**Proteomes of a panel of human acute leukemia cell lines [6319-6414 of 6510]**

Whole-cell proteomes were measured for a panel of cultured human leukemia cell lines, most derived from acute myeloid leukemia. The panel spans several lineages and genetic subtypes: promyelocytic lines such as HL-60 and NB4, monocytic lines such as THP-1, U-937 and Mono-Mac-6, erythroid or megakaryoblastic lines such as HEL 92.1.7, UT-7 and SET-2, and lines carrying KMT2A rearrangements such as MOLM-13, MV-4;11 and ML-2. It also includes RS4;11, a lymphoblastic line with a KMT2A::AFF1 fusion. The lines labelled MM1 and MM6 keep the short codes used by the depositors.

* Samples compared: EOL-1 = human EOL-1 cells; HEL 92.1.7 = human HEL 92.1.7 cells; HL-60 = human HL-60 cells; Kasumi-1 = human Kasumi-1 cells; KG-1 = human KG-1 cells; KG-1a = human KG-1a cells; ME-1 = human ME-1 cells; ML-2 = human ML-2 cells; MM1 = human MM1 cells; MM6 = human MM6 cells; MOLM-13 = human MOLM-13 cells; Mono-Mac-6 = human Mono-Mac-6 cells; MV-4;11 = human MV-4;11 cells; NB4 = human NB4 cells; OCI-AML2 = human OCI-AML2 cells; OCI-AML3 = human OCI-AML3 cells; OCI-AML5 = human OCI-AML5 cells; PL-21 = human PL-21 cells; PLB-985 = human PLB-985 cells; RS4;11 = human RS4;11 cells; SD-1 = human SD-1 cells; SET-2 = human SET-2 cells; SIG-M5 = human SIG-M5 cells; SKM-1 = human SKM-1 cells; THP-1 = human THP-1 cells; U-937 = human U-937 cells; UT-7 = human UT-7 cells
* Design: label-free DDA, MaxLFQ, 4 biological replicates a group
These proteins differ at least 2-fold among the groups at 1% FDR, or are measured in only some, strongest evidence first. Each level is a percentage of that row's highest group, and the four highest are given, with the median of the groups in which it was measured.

| Gene | Accession | Protein | Levels |
| --- | --- | --- | --- |
| SPECC1L | Q69YQ0 | Cytospin-A | MM1 (100), RS4;11 (93), OCI-AML3 (88), NB4 (87), median of 23 (72) |
| GPNMB | Q14956 | Transmembrane glycoprotein NMB | U-937 (100), THP-1 (34) |
| SMIM1 | B2RUZ4 | Small integral membrane protein 1 | HEL 92.1.7 (100), SET-2 (70), UT-7 (49) |
| NFYA | P23511 | Nuclear transcription factor Y subunit alpha | RS4;11 (100), EOL-1 (88), THP-1 (82), SET-2 (80), median of 22 (64) |
| TSPAN4 | O14817 | Tetraspanin-4 | SKM-1 (100), ME-1 (66), UT-7 (54), MM1 (45), median of 5 (54) |
| THAP12 | O43422 | 52 kDa repressor of the inhibitor of the protein kinase | PL-21 (100), KG-1a (87), NB4 (68), HEL 92.1.7 (67), median of 27 (56) |
| NTAN1 | Q96AB6 | Protein N-terminal asparagine amidohydrolase | MM6 (100), MOLM-13 (75), MM1 (68), EOL-1 (48), median of 5 (68) |
| SLITRK5 | O94991 | SLIT and NTRK-like protein 5 | KG-1a (100), OCI-AML3 (53), SKM-1 (39) |
| DNAJC12 | Q9UKB3 | DnaJ homolog subfamily C member 12 | Kasumi-1 (100), HEL 92.1.7 (69), SIG-M5 (65), SET-2 (63), median of 9 (56) |
| RGPD3 | A6NKT7 | RanBP2-like and GRIP domain-containing protein 3 | NB4 (100), UT-7 (78), HL-60 (74), PLB-985 (74), median of 21 (59) |
| PRDM10 | Q9NQV6 | PR domain zinc finger protein 10 | KG-1a (100), HEL 92.1.7 (94), UT-7 (81), MM6 (80), median of 21 (66) |
| YY2 | O15391 | Transcription factor YY2 | ML-2 (100), ME-1 (87), KG-1a (86), PLB-985 (77), median of 12 (61) |
| TIMP3 | P35625 | Metalloproteinase inhibitor 3 | HEL 92.1.7 (100), OCI-AML3 (60), UT-7 (40) |
| DAPP1 | Q9UN19 | Dual adapter for phosphotyrosine and 3-phosphotyrosine and 3-phosphoinositide | SD-1 (100), SKM-1 (71), PLB-985 (45), OCI-AML2 (45) |
| HYI | Q5T013 | Putative hydroxypyruvate isomerase | THP-1 (100), U-937 (44) |
| ATG2B | Q96BY7 | Autophagy-related protein 2 homolog B | MM1 (100), KG-1 (93), SD-1 (90), KG-1a (89), median of 20 (74) |
| MYC | P01106 | Myc proto-oncogene protein | Kasumi-1 (100), PLB-985 (51), HL-60 (42), HEL 92.1.7 (42), median of 5 (42) |
| FBXL20 | Q96IG2 | F-box/LRR-repeat protein 20 | MV-4;11 (100), Kasumi-1 (88), EOL-1 (80), ML-2 (78), median of 17 (47) |
| MFSD12 | Q6NUT3 | Major facilitator superfamily domain-containing protein 12 | HL-60 (100), MM1 (61), OCI-AML5 (61), MV-4;11 (60), median of 7 (60) |
| EIF4E3 | Q8N5X7 | Eukaryotic translation initiation factor 4E type 3 | U-937 (100), SKM-1 (42) |
| R3HCC1L | Q7Z5L2 | Coiled-coil domain-containing protein R3HCC1L | RS4;11 (100), Mono-Mac-6 (29) |
| ZNF618 | Q5T7W0 | Zinc finger protein 618 | RS4;11 (100), UT-7 (72), ML-2 (68), OCI-AML3 (56), median of 8 (46) |
| ARPP21 | Q9UBL0 | cAMP-regulated phosphoprotein 21 | RS4;11 (100), SIG-M5 (28) |
| RGN | Q15493 | Regucalcin | ML-2 (100), HL-60 (82), Kasumi-1 (59), KG-1 (54), median of 5 (59) |
| ASXL2 | Q76L83 | Putative Polycomb group protein ASXL2 | OCI-AML2 (100), MM6 (75), SIG-M5 (61), Mono-Mac-6 (61), median of 7 (61) |
| LRCH2 | Q5VUJ6 | Leucine-rich repeat and calponin homology domain-containing protein 2 | SD-1 (100), SET-2 (43) |
| LARP1B | Q659C4 | La-related protein 1B | UT-7 (100), SET-2 (88), EOL-1 (84), HL-60 (74), median of 14 (65) |
| CEP76 | Q8TAP6 | Centrosomal protein of 76 kDa | MM6 (100), ML-2 (99), MM1 (86), HL-60 (85), median of 18 (72) |
| PCGF1 | Q9BSM1 | Polycomb group RING finger protein 1 | NB4 (100), HEL 92.1.7 (92), THP-1 (68), HL-60 (66), median of 8 (50) |
| VILL | O15195 | Villin-like protein | MM1 (100), PL-21 (84), U-937 (44) |
| TNFRSF8 | P28908 | Tumor necrosis factor receptor superfamily member 8 | SD-1 (100), PLB-985 (61), HL-60 (48) |
| MAPT | P10636 | Microtubule-associated protein tau | U-937 (100), PL-21 (40) |
| KMT5A | Q9NQR1 | N-lysine methyltransferase KMT5A | KG-1a (100), HEL 92.1.7 (43) |
| YDJC | A8MPS7 | Carbohydrate deacetylase | HL-60 (100), SIG-M5 (86), PLB-985 (78), EOL-1 (75), median of 14 (67) |
| RAB20 | Q9NX57 | Ras-related protein Rab-20 | PL-21 (100), U-937 (94), Mono-Mac-6 (72), Kasumi-1 (57), median of 10 (51) |
| CD14 | P08571 | Monocyte differentiation antigen CD14 | SIG-M5 (100), Mono-Mac-6 (51), OCI-AML2 (37) |
| N4BP2L2 | Q92802 | NEDD4-binding protein 2-like 2 | HL-60 (100), PLB-985 (80), NB4 (57), ML-2 (46) |
| ADSS1 | Q8N142 | Adenylosuccinate synthetase isozyme 1 | MM1 (100), MV-4;11 (44) |
| SGSH | P51688 | N-sulphoglucosamine sulphohydrolase | OCI-AML3 (100), SD-1 (70), Mono-Mac-6 (52), MM6 (52), median of 5 (52) |
| ZKSCAN8 | Q15776 | Zinc finger protein with KRAB and SCAN domains 8 | HL-60 (100), MOLM-13 (92), PLB-985 (85), Kasumi-1 (81), median of 17 (61) |
| ACP6 | Q9NPH0 | Lysophosphatidic acid phosphatase type 6 | HEL 92.1.7 (100), Kasumi-1 (52), SET-2 (46), SIG-M5 (42) |
| PHACTR2 | O75167 | Phosphatase and actin regulator 2 | OCI-AML5 (100), SKM-1 (99), Mono-Mac-6 (98), UT-7 (85), median of 13 (80) |
| HPSE | Q9Y251 | Heparanase | OCI-AML3 (100), SIG-M5 (91), U-937 (89), MOLM-13 (88), median of 8 (64) |
| NID1 | P14543 | Nidogen-1 | OCI-AML5 (100), THP-1 (52), SET-2 (38) |
| TRPT1 | Q86TN4 | tRNA 2'-phosphotransferase 1 | RS4;11 (100), HEL 92.1.7 (78), HL-60 (69), MM6 (61), median of 11 (57) |
| TRIM11 | Q96F44 | E3 ubiquitin-protein ligase TRIM11 | OCI-AML3 (100), SET-2 (75), SKM-1 (74), THP-1 (73), median of 18 (60) |
| SPG11 | Q96JI7 | Spatacsin | SD-1 (100), PL-21 (97), Mono-Mac-6 (97), MM6 (95), median of 21 (72) |
| WDTC1 | Q8N5D0 | WD and tetratricopeptide repeats protein 1 | OCI-AML5 (100), NB4 (84), OCI-AML2 (84), HEL 92.1.7 (83), median of 16 (73) |
| TMLHE | Q9NVH6 | Trimethyllysine dioxygenase, mitochondrial | ME-1 (100), MOLM-13 (92), HL-60 (48), Kasumi-1 (47) |
| NDOR1 | Q9UHB4 | NADPH-dependent diflavin oxidoreductase 1 | ML-2 (100), OCI-AML5 (99), OCI-AML2 (68), OCI-AML3 (62), median of 11 (58) |
| KIF16B | Q96L93 | Kinesin-like protein KIF16B | OCI-AML5 (100), MM1 (85), MOLM-13 (79), Mono-Mac-6 (74), median of 9 (70) |
| RABL2B/RABL2A | Q9UNT1 | Rab-like protein 2B | OCI-AML2 (100), MV-4;11 (99), HL-60 (74), SIG-M5 (73), median of 16 (50) |
| GCH1 | P30793 | GTP cyclohydrolase 1 | EOL-1 (100), MV-4;11 (57), MOLM-13 (47), MM1 (42) |
| FAM193A | P78312 | Protein FAM193A | ML-2 (100), U-937 (89), EOL-1 (76), SET-2 (76), median of 12 (60) |
| ALDH1L1 | O75891 | Cytosolic 10-formyltetrahydrofolate dehydrogenase | MOLM-13 (100), SIG-M5 (40) |
| CBR4 | Q8N4T8 | 3-oxoacyl-[acyl-carrier-protein] reductase | SIG-M5 (100), MV-4;11 (91), ME-1 (88), EOL-1 (86), median of 10 (70) |
| RAB5IF | Q9BUV8 | GEL complex subunit OPTI | HL-60 (100), Mono-Mac-6 (73), SIG-M5 (72), SKM-1 (66), median of 7 (66) |
| ANGEL2 | Q5VTE6 | Protein angel homolog 2 | SIG-M5 (100), SKM-1 (97), PLB-985 (80), OCI-AML2 (78), median of 7 (78) |
| CENPT | Q96BT3 | Centromere protein T | ML-2 (100), NB4 (75), OCI-AML3 (71), RS4;11 (67), median of 11 (57) |
| SRD5A3 | Q9H8P0 | Polyprenal reductase | Kasumi-1 (100), ME-1 (46), MM1 (37), EOL-1 (36) |
| DGKG | P49619 | Diacylglycerol kinase gamma | HL-60 (100), OCI-AML2 (82), THP-1 (49), PLB-985 (48), median of 5 (49) |
| MUL1 | Q969V5 | Mitochondrial ubiquitin ligase activator of NFKB 1 | MM1 (100), HL-60 (86), MM6 (67), ME-1 (61), median of 16 (50) |
| MAP3K21 | Q5TCX8 | Mitogen-activated protein kinase kinase kinase 21 | SET-2 (100), ME-1 (83), MV-4;11 (78), MOLM-13 (75), median of 8 (53) |
| SLC5A3 | P53794 | Sodium/myo-inositol cotransporter | SD-1 (100), HEL 92.1.7 (83), UT-7 (75), KG-1 (75), median of 9 (71) |
| RNPC3 | Q96LT9 | RNA-binding region-containing protein 3 | ME-1 (100), SET-2 (96), OCI-AML5 (92), PLB-985 (92), median of 27 (66) |
| CSNK1G1 | Q9HCP0 | Casein kinase I isoform gamma-1 | Mono-Mac-6 (100), MV-4;11 (88), MM6 (86), OCI-AML2 (82), median of 14 (65) |
| SENP6 | Q9GZR1 | Sentrin-specific protease 6 | MOLM-13 (100), NB4 (72), EOL-1 (60), SKM-1 (55), median of 14 (47) |
| SNX30 | Q5VWJ9 | Sorting nexin-30 | RS4;11 (100), MV-4;11 (98), OCI-AML3 (93), MM1 (83), median of 12 (69) |
| BIRC5 | O15392 | Baculoviral IAP repeat-containing protein 5 | KG-1 (100), PLB-985 (99), RS4;11 (89), SIG-M5 (84), median of 22 (67) |
| SDHD | O14521 | Succinate dehydrogenase [ubiquinone] cytochrome b small subunit, mitochondrial | Kasumi-1 (100), PLB-985 (90), PL-21 (85), MOLM-13 (79), median of 17 (63) |
| G6PC3 | Q9BUM1 | Glucose-6-phosphatase 3 | HL-60 (100), ME-1 (94), Kasumi-1 (82), ML-2 (81), median of 11 (73) |
| REEP3 | Q6NUK4 | Receptor expression-enhancing protein 3 | MM1 (100), SET-2 (96), Mono-Mac-6 (96), NB4 (57), median of 10 (54) |
| DMD | P11532 | Dystrophin | PLB-985 (100), Mono-Mac-6 (99), Kasumi-1 (78), NB4 (71), median of 12 (67) |
| POMGNT2 | Q8NAT1 | Protein O-linked-mannose beta-1,4-N-acetylglucosaminyltransferase 2 | HL-60 (100), Kasumi-1 (72), HEL 92.1.7 (69), U-937 (68), median of 8 (64) |
| RAI1 | Q7Z5J4 | Retinoic acid-induced protein 1 | OCI-AML5 (100), MV-4;11 (95), RS4;11 (86), HEL 92.1.7 (83), median of 20 (65) |
| LDLRAP1 | Q5SW96 | Low density lipoprotein receptor adapter protein 1 | OCI-AML5 (100), KG-1 (87), EOL-1 (84), SKM-1 (82), median of 14 (70) |
| GPR89B/GPR89A | P0CG08 | Golgi pH regulator B | SKM-1 (100), SET-2 (88), HL-60 (86), PLB-985 (70), median of 14 (67) |
| TCEANC2 | Q96MN5 | Transcription elongation factor A N-terminal and central domain-containing protein 2 | Kasumi-1 (100), OCI-AML2 (62), HEL 92.1.7 (57), ML-2 (52), median of 6 (52) |
| MYBL2 | P10244 | Myb-related protein B | THP-1 (100), SKM-1 (89), UT-7 (51), RS4;11 (46), median of 12 (43) |
| FAM118A | Q9NWS6 | Protein FAM118A | UT-7 (100), PLB-985 (72), HL-60 (62), OCI-AML3 (56), median of 10 (44) |
| ATG2A | Q2TAZ0 | Autophagy-related protein 2 homolog A | MOLM-13 (100), EOL-1 (65), NB4 (54), MM1 (49), median of 12 (46) |
| GNA11 | P29992 | Guanine nucleotide-binding protein subunit alpha-11 | OCI-AML5 (100), SD-1 (65), SKM-1 (65), HL-60 (55), median of 11 (46) |
| KAT6A | Q92794 | Histone acetyltransferase KAT6A | KG-1 (100), KG-1a (89), PL-21 (75), Mono-Mac-6 (66), median of 18 (53) |
| EDEM2 | Q9BV94 | ER degradation-enhancing alpha-mannosidase-like protein 2 | U-937 (100), HL-60 (84), THP-1 (74), Mono-Mac-6 (44) |
| PLP2 | Q04941 | Proteolipid protein 2 | U-937 (100), MM1 (100), OCI-AML3 (43) |
| EFNB1 | P98172 | Ephrin-B1 | ME-1 (100), SKM-1 (44) |
| BORCS8 | Q96FH0 | BLOC-1-related complex subunit 8 | PL-21 (100), SET-2 (82), ML-2 (76), EOL-1 (68), median of 11 (58) |
| SDHAF3 | Q9NRP4 | Succinate dehydrogenase assembly factor 3, mitochondrial | U-937 (100), PL-21 (83), HL-60 (83), SIG-M5 (77), median of 7 (77) |
| CDH1 | P12830 | Cadherin-1 | UT-7 (100), SET-2 (49) |
| SFMBT2 | Q5VUG0 | Scm-like with four MBT domains protein 2 | THP-1 (100), OCI-AML2 (93), SIG-M5 (90), PL-21 (89), median of 10 (78) |
| ANGPTL6 | Q8NI99 | Angiopoietin-related protein 6 | UT-7 (100), ME-1 (53), SET-2 (44) |
| MYO19 | Q96H55 | Unconventional myosin-XIX | HEL 92.1.7 (100), THP-1 (72), PLB-985 (65), Mono-Mac-6 (53), median of 5 (65) |
| NMT2 | O60551 | Glycylpeptide N-tetradecanoyltransferase 2 | SET-2 (100), KG-1a (65), ME-1 (63), KG-1 (52), median of 5 (63) |
| C2orf69 | Q8N8R5 | Mitochondrial protein C2orf69 | HEL 92.1.7 (100), SKM-1 (86), MOLM-13 (85), THP-1 (71), median of 20 (58) |
| TAF1 | P21675 | Transcription initiation factor TFIID subunit 1 | KG-1a (100), PLB-985 (91), KG-1 (80), HEL 92.1.7 (72), median of 15 (61) |
| OSTM1 | Q86WC4 | Osteopetrosis-associated transmembrane protein 1 | SKM-1 (100), HL-60 (96), MM6 (94), THP-1 (93), median of 13 (67) |